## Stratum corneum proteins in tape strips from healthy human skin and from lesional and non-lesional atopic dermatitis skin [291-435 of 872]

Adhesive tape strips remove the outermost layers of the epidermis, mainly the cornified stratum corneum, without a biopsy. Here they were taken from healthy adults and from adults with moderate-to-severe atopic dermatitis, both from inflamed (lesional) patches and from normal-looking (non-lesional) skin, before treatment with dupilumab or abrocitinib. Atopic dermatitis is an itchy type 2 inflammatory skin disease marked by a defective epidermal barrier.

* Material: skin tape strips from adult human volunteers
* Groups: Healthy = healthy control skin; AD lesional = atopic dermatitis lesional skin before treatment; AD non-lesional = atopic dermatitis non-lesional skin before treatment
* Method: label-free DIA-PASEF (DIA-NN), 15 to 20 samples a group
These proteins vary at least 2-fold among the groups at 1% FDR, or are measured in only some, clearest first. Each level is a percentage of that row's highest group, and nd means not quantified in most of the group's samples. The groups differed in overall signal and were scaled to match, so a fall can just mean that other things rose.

ADA (Adenosine deaminase) [P00813]: Healthy = 100, AD lesional = 22, AD non-lesional = 76; LTA4H (Leukotriene A-4 hydrolase) [P09960]: Healthy = 26, AD lesional = 100, AD non-lesional = 62; GNPDA1 (Glucosamine-6-phosphate deaminase 1) [P46926]: Healthy = 100, AD lesional = 30, AD non-lesional = 67; MAPK13 (Mitogen-activated protein kinase 13) [O15264]: Healthy = 24, AD lesional = 100, AD non-lesional = 44; ERMP1 (Endoplasmic reticulum metallopeptidase 1) [Q7Z2K6]: Healthy = 100, AD lesional = 36, AD non-lesional = 75; KRT78 (Keratin, type II cytoskeletal 78) [Q8N1N4]: Healthy = 100, AD lesional = 27, AD non-lesional = 94; TINCR (Ubiquitin domain-containing protein TINCR) [A0A2R8Y7D0]: Healthy = 80, AD lesional = 23, AD non-lesional = 100; NAPA (Alpha-soluble NSF attachment protein) [P54920]: Healthy = 27, AD lesional = 100, AD non-lesional = 42; ANXA1 (Annexin A1) [P04083]: Healthy = 33, AD lesional = 100, AD non-lesional = 54; KLK8 (Kallikrein-8) [O60259]: Healthy = 100, AD lesional = 24, AD non-lesional = 71; RPL18 (Large ribosomal subunit protein eL18) [Q07020]: Healthy = nd, AD lesional = 100, AD non-lesional = 22; PKP1 (Plakophilin-1) [Q13835]: Healthy = 31, AD lesional = 100, AD non-lesional = 60; SNAP29 (Synaptosomal-associated protein 29) [O95721]: Healthy = 100, AD lesional = 27, AD non-lesional = 77; BRCC3 (Lys-63-specific deubiquitinase BRCC36) [P46736]: Healthy = 100, AD lesional = 22, AD non-lesional = 52; HNRNPA2B1 (Heterogeneous nuclear ribonucleoproteins A2/B1) [P22626]: Healthy = 23, AD lesional = 100, AD non-lesional = 66; PLBD1 (Phospholipase B-like 1) [Q6P4A8]: Healthy = 100, AD lesional = 27, AD non-lesional = 75; IGKV4-1 (Immunoglobulin kappa variable 4-1) [P06312]: Healthy = 20, AD lesional = 100, AD non-lesional = 54; SERPINB8 (Serpin B8) [P50452]: Healthy = 100, AD lesional = 26, AD non-lesional = 41; DHRS11 (Dehydrogenase/reductase SDR family member 11) [Q6UWP2]: Healthy = 100, AD lesional = 24, AD non-lesional = 48; IL36B (Interleukin-36 beta) [Q9NZH7]: Healthy = 100, AD lesional = 19, AD non-lesional = 47; RPS6 (Small ribosomal subunit protein eS6) [P62753]: Healthy = nd, AD lesional = 100, AD non-lesional = 25; ALS2CL (ALS2 C-terminal-like protein) [Q60I27]: Healthy = nd, AD lesional = 10, AD non-lesional = 100; CYCS (Cytochrome c) [P99999]: Healthy = 100, AD lesional = 27, AD non-lesional = 41; EGFR (Epidermal growth factor receptor) [P00533]: Healthy = 100, AD lesional = 25, AD non-lesional = 51; PADI1 (Protein-arginine deiminase type-1) [Q9ULC6]: Healthy = 100, AD lesional = 26, AD non-lesional = 63; RPLP2 (Large ribosomal subunit protein P2) [P05387]: Healthy = 23, AD lesional = 100, AD non-lesional = 27; H1-4 (Histone H1.4) [P10412]: Healthy = 17, AD lesional = 100, AD non-lesional = 62; EEF2 (Elongation factor 2) [P13639]: Healthy = 24, AD lesional = 100, AD non-lesional = 35; IGHA1 (Immunoglobulin heavy constant alpha 1) [P01876]: Healthy = 17, AD lesional = 87, AD non-lesional = 100; DDAH1 (N(G),N(G)-dimethylarginine dimethylaminohydrolase 1) [O94760]: Healthy = 100, AD lesional = 20, AD non-lesional = 46.
PSMC3 (26S proteasome regulatory subunit 6A) [P17980]: Healthy = 17, AD lesional = 100, AD non-lesional = 31; NAAA (N-acylethanolamine-hydrolyzing acid amidase) [Q02083]: Healthy = 100, AD lesional = 17, AD non-lesional = 54; RAB2A (Ras-related protein Rab-2A) [P61019]: Healthy = 34, AD lesional = 100, AD non-lesional = 60; GGT6 (Glutathione hydrolase 6) [Q6P531]: Healthy = 100, AD lesional = 31, AD non-lesional = 65; PSAPL1 (Proactivator polypeptide-like 1) [Q6NUJ1]: Healthy = 100, AD lesional = 27, AD non-lesional = 93; IMPA2 (Inositol monophosphatase 2) [O14732]: Healthy = 100, AD lesional = 34, AD non-lesional = 83; TPP1 (Tripeptidyl-peptidase 1) [O14773]: Healthy = 100, AD lesional = 21, AD non-lesional = 69; KRT38 (Keratin, type I cuticular Ha8) [O76015]: Healthy = 55, AD lesional = 13, AD non-lesional = 100; RAB1B (Ras-related protein Rab-1B) [Q9H0U4]: Healthy = 23, AD lesional = 100, AD non-lesional = 44; PSMB5 (Proteasome subunit beta type-5) [P28074]: Healthy = 100, AD lesional = 28, AD non-lesional = 77; PAFAH1B3 (Platelet-activating factor acetylhydrolase IB subunit alpha1) [Q15102]: Healthy = 26, AD lesional = 100, AD non-lesional = 51; ACP2 (Lysosomal acid phosphatase) [P11117]: Healthy = 100, AD lesional = 32, AD non-lesional = 64; IMPDH2 (Inosine-5'-monophosphate dehydrogenase 2) [P12268]: Healthy = 100, AD lesional = 31, AD non-lesional = 55; ABRAXAS2 (BRISC complex subunit Abraxas 2) [Q15018]: Healthy = 100, AD lesional = 28, AD non-lesional = 67; SLC25A5 (ADP/ATP translocase 2) [P05141]: Healthy = 26, AD lesional = 100, AD non-lesional = 50; TUBA1A (Tubulin alpha-1A chain) [Q71U36]: Healthy = nd, AD lesional = 100, AD non-lesional = 24; APOD (Apolipoprotein D) [P05090]: Healthy = 100, AD lesional = 21, AD non-lesional = 76; TXNL4A (Thioredoxin-like protein 4A) [P83876]: Healthy = 100, AD lesional = 24, AD non-lesional = 59; DCD (Dermcidin) [P81605]: Healthy = 40, AD lesional = 11, AD non-lesional = 100; GOT1 (Aspartate aminotransferase, cytoplasmic) [P17174]: Healthy = 100, AD lesional = 30, AD non-lesional = 34; MROH6 (Maestro heat-like repeat-containing protein family member 6) [A6NGR9]: Healthy = 100, AD lesional = 23, AD non-lesional = 81; KRT72 (Keratin, type II cytoskeletal 72) [Q14CN4]: Healthy = 79, AD lesional = 26, AD non-lesional = 100; NEU1 (Sialidase-1) [Q99519]: Healthy = 100, AD lesional = 30, AD non-lesional = 76; PPP1CA (Serine/threonine-protein phosphatase PP1-alpha catalytic subunit) [P62136]: Healthy = 28, AD lesional = 100, AD non-lesional = 45; EVPL (Envoplakin) [Q92817]: Healthy = 35, AD lesional = 100, AD non-lesional = 55; PIP (Prolactin-inducible protein) [P12273]: Healthy = 38, AD lesional = 10, AD non-lesional = 100; RNF167 (E3 ubiquitin-protein ligase RNF167) [Q9H6Y7]: Healthy = 100, AD lesional = 21, AD non-lesional = 91; CTSV (Cathepsin L2) [O60911]: Healthy = 100, AD lesional = 25, AD non-lesional = 86; USE1 (Vesicle transport protein USE1) [Q9NZ43]: Healthy = 100, AD lesional = 31, AD non-lesional = 70; RAB3D (Ras-related protein Rab-3D) [O95716]: Healthy = 31, AD lesional = 100, AD non-lesional = 56.
CLIC3 (Chloride intracellular channel protein 3) [O95833]: Healthy = 27, AD lesional = 100, AD non-lesional = 40; GM2A (Ganglioside GM2 activator) [P17900]: Healthy = 100, AD lesional = 23, AD non-lesional = 61; INA (Alpha-internexin) [Q16352]: Healthy = nd, AD lesional = 15, AD non-lesional = 100; SMPD1 (Sphingomyelin phosphodiesterase) [P17405]: Healthy = 100, AD lesional = 33, AD non-lesional = 80; CANX (Calnexin) [P27824]: Healthy = 37, AD lesional = 100, AD non-lesional = 55; PSMD6 (26S proteasome non-ATPase regulatory subunit 6) [Q15008]: Healthy = nd, AD lesional = 100, AD non-lesional = 32; B4GALT1 (Beta-1,4-galactosyltransferase 1) [P15291]: Healthy = 99, AD lesional = 21, AD non-lesional = 100; IDUA (Alpha-L-iduronidase) [P35475]: Healthy = 100, AD lesional = 21, AD non-lesional = 56; ALOX12B (Arachidonate 12-lipoxygenase, 12R-type) [O75342]: Healthy = 85, AD lesional = 29, AD non-lesional = 100; TLR3 (Toll-like receptor 3) [O15455]: Healthy = 100, AD lesional = 20, AD non-lesional = 70; ECM1 (Extracellular matrix protein 1) [Q16610]: Healthy = 100, AD lesional = 33, AD non-lesional = 73; LORICRIN (Loricrin) [P23490]: Healthy = 100, AD lesional = 22, AD non-lesional = 52; SPRR2F (Small proline-rich protein 2F) [Q96RM1]: Healthy = 20, AD lesional = 100, AD non-lesional = 77; LCN1 (Lipocalin-1) [P31025]: Healthy = 100, AD lesional = 17, AD non-lesional = 86; TMED4 (Transmembrane emp24 domain-containing protein 4) [Q7Z7H5]: Healthy = 100, AD lesional = 32, AD non-lesional = 83; AGO1 (Protein argonaute-1) [Q9UL18]: Healthy = 100, AD lesional = 37, AD non-lesional = 95; KPRP (Keratinocyte proline-rich protein) [Q5T749]: Healthy = 85, AD lesional = 29, AD non-lesional = 100; OLA1 (Obg-like ATPase 1) [Q9NTK5]: Healthy = 28, AD lesional = 100, AD non-lesional = 55; APEH (Acylamino-acid-releasing enzyme) [P13798]: Healthy = 100, AD lesional = 37, AD non-lesional = 100; ELMOD1 (ELMO domain-containing protein 1) [Q8N336]: Healthy = 94, AD lesional = 27, AD non-lesional = 100; PKM (Pyruvate kinase PKM) [P14618]: Healthy = 27, AD lesional = 100, AD non-lesional = 29; MVP (Major vault protein) [Q14764]: Healthy = nd, AD lesional = 100, AD non-lesional = 35; RPS25 (Small ribosomal subunit protein eS25) [P62851]: Healthy = nd, AD lesional = 100, AD non-lesional = 29; GBA1 (Lysosomal acid glucosylceramidase) [P04062]: Healthy = 100, AD lesional = 34, AD non-lesional = 86; HSD17B4 (Peroxisomal multifunctional enzyme type 2) [P51659]: Healthy = 100, AD lesional = 30, AD non-lesional = 51; GLO1 (Lactoylglutathione lyase) [Q04760]: Healthy = 21, AD lesional = 100, AD non-lesional = 35; TP53I3 (Quinone oxidoreductase PIG3) [Q53FA7]: Healthy = 100, AD lesional = 27, AD non-lesional = 44; KRT86 (Keratin, type II cuticular Hb6) [O43790]: Healthy = 34, AD lesional = 16, AD non-lesional = 100; COPA (Coatomer subunit alpha) [P53621]: Healthy = nd, AD lesional = 100, AD non-lesional = 38; MMP7 (Matrilysin) [P09237]: Healthy = 68, AD lesional = 16, AD non-lesional = 100.
S100A8 (Protein S100-A8) [P05109]: Healthy = 27, AD lesional = 99, AD non-lesional = 100; DCXR (L-xylulose reductase) [Q7Z4W1]: Healthy = 92, AD lesional = 33, AD non-lesional = 100; IARS1 (Isoleucine--tRNA ligase, cytoplasmic) [P41252]: Healthy = nd, AD lesional = 100, AD non-lesional = 31; CSTA (Cystatin-A) [P01040]: Healthy = 100, AD lesional = 27, AD non-lesional = 62; COPB2 (Coatomer subunit beta') [P35606]: Healthy = 100, AD lesional = 33, AD non-lesional = 80; KRT83 (Keratin, type II cuticular Hb3) [P78385]: Healthy = nd, AD lesional = 19, AD non-lesional = 100; CES4A (Carboxylesterase 4A) [Q5XG92]: Healthy = 100, AD lesional = 32, AD non-lesional = 83; PYGB (Glycogen phosphorylase, brain form) [P11216]: Healthy = 33, AD lesional = 100, AD non-lesional = 59; TTR (Transthyretin) [P02766]: Healthy = 13, AD lesional = 100, AD non-lesional = 65; CLIC1 (Chloride intracellular channel protein 1) [O00299]: Healthy = nd, AD lesional = 100, AD non-lesional = 39; KRT23 (Keratin, type I cytoskeletal 23) [Q9C075]: Healthy = 85, AD lesional = 37, AD non-lesional = 100; DLST (Dihydrolipoyllysine-residue succinyltransferase component of 2-oxoglutarate dehydrogenase complex, mitochondrial) [P36957]: Healthy = 100, AD lesional = 32, AD non-lesional = 81; SMPDL3A (Cyclic GMP-AMP phosphodiesterase SMPDL3A) [Q92484]: Healthy = 100, AD lesional = 31, AD non-lesional = 67; RAB7A (Ras-related protein Rab-7a) [P51149]: Healthy = 39, AD lesional = 100, AD non-lesional = 54; PHB2 (Prohibitin-2) [Q99623]: Healthy = 35, AD lesional = 100, AD non-lesional = 52; CPNE3 (Copine-3) [O75131]: Healthy = 97, AD lesional = 36, AD non-lesional = 100; HYI (Putative hydroxypyruvate isomerase) [Q5T013]: Healthy = 100, AD lesional = 26, AD non-lesional = 51; HIP1R (Huntingtin-interacting protein 1-related protein) [O75146]: Healthy = nd, AD lesional = 100, AD non-lesional = 38; SERPINB6 (Serpin B6) [P35237]: Healthy = 100, AD lesional = 29, AD non-lesional = 79; RPL13 (Large ribosomal subunit protein eL13) [P26373]: Healthy = nd, AD lesional = 100, AD non-lesional = 26; Immunoglobulin (Immunoglobulin gamma-1 heavy chain) [P0DOX5]: Healthy = 20, AD lesional = 100, AD non-lesional = 54; IL36RN (Interleukin-36 receptor antagonist protein) [Q9UBH0]: Healthy = 28, AD lesional = 100, AD non-lesional = 28; S100A2 (Protein S100-A2) [P29034]: Healthy = nd, AD lesional = 100, AD non-lesional = 33; SOD3 (Extracellular superoxide dismutase [Cu-Zn]) [P08294]: Healthy = 100, AD lesional = 25, AD non-lesional = 67; ASPRV1 (Retroviral-like aspartic protease 1) [Q53RT3]: Healthy = 32, AD lesional = 100, AD non-lesional = 68; DYNLL2 (Dynein light chain 2, cytoplasmic) [Q96FJ2]: Healthy = nd, AD lesional = 100, AD non-lesional = 31; DMKN (Dermokine) [Q6E0U4]: Healthy = 100, AD lesional = 32, AD non-lesional = 76; CAND1 (Cullin-associated NEDD8-dissociated protein 1) [Q86VP6]: Healthy = 28, AD lesional = 100, AD non-lesional = 49; HSD17B8 ((3R)-3-hydroxyacyl-CoA dehydrogenase) [Q92506]: Healthy = 100, AD lesional = 37, AD non-lesional = 85; TMEM106B (Transmembrane protein 106B) [Q9NUM4]: Healthy = 100, AD lesional = 24, AD non-lesional = 49.
DECR1 (2,4-dienoyl-CoA reductase [(3E)-enoyl-CoA-producing], mitochondrial) [Q16698]: Healthy = 100, AD lesional = 33, AD non-lesional = 67; NPC1 (NPC intracellular cholesterol transporter 1) [O15118]: Healthy = 92, AD lesional = 35, AD non-lesional = 100; RPL3 (Large ribosomal subunit protein uL3) [P39023]: Healthy = nd, AD lesional = 100, AD non-lesional = 34; RAB18 (Ras-related protein Rab-18) [Q9NP72]: Healthy = 37, AD lesional = 100, AD non-lesional = 56; S100A11 (Protein S100-A11) [P31949]: Healthy = 29, AD lesional = 100, AD non-lesional = 51; NUDT5 (ADP-sugar pyrophosphatase) [Q9UKK9]: Healthy = 100, AD lesional = 34, AD non-lesional = 76; CDC5L (Cell division cycle 5-like protein) [Q99459]: Healthy = 22, AD lesional = 100, AD non-lesional = 59; ZG16B (Pancreatic adenocarcinoma up-regulated factor) [Q96DA0]: Healthy = 100, AD lesional = 22, AD non-lesional = 96; WBP2 (WW domain-binding protein 2) [Q969T9]: Healthy = 100, AD lesional = 31, AD non-lesional = 57; PFKFB3 (6-phosphofructo-2-kinase/fructose-2,6-bisphosphatase 3) [Q16875]: Healthy = nd, AD lesional = 100, AD non-lesional = 30; HNRNPM (Heterogeneous nuclear ribonucleoprotein M) [P52272]: Healthy = nd, AD lesional = 100, AD non-lesional = 31; WDR5 (WD repeat-containing protein 5) [P61964]: Healthy = 100, AD lesional = 34, AD non-lesional = 73; SIDT2 (SID1 transmembrane family member 2) [Q8NBJ9]: Healthy = 100, AD lesional = 30, AD non-lesional = 83; ALDH9A1 (4-trimethylaminobutyraldehyde dehydrogenase) [P49189]: Healthy = 28, AD lesional = 100, AD non-lesional = 42; SUB1 (Activated RNA polymerase II transcriptional coactivator p15) [P53999]: Healthy = nd, AD lesional = 100, AD non-lesional = 29; SYNGR1 (Synaptogyrin-1) [O43759]: Healthy = 100, AD lesional = 34, AD non-lesional = 77; YWHAE (14-3-3 protein epsilon) [P62258]: Healthy = nd, AD lesional = 100, AD non-lesional = 25; USP15 (Ubiquitin carboxyl-terminal hydrolase 15) [Q9Y4E8]: Healthy = 100, AD lesional = 25, AD non-lesional = 44; VPS4B (Vacuolar protein sorting-associated protein 4B) [O75351]: Healthy = 38, AD lesional = 100, AD non-lesional = 53; LRRC59 (Leucine-rich repeat-containing protein 59) [Q96AG4]: Healthy = nd, AD lesional = 100, AD non-lesional = 32; CALML3 (Calmodulin-like protein 3) [P27482]: Healthy = 22, AD lesional = 100, AD non-lesional = 31; RAP1B (Ras-related protein Rap-1b) [P61224]: Healthy = 36, AD lesional = 100, AD non-lesional = 65; ATP5MG (ATP synthase F(0) complex subunit g, mitochondrial) [O75964]: Healthy = 32, AD lesional = 100, AD non-lesional = 53; ESYT3 (Extended synaptotagmin-3) [A0FGR9]: Healthy = 99, AD lesional = 38, AD non-lesional = 100; UGP2 (UTP--glucose-1-phosphate uridylyltransferase) [Q16851]: Healthy = nd, AD lesional = 100, AD non-lesional = 39.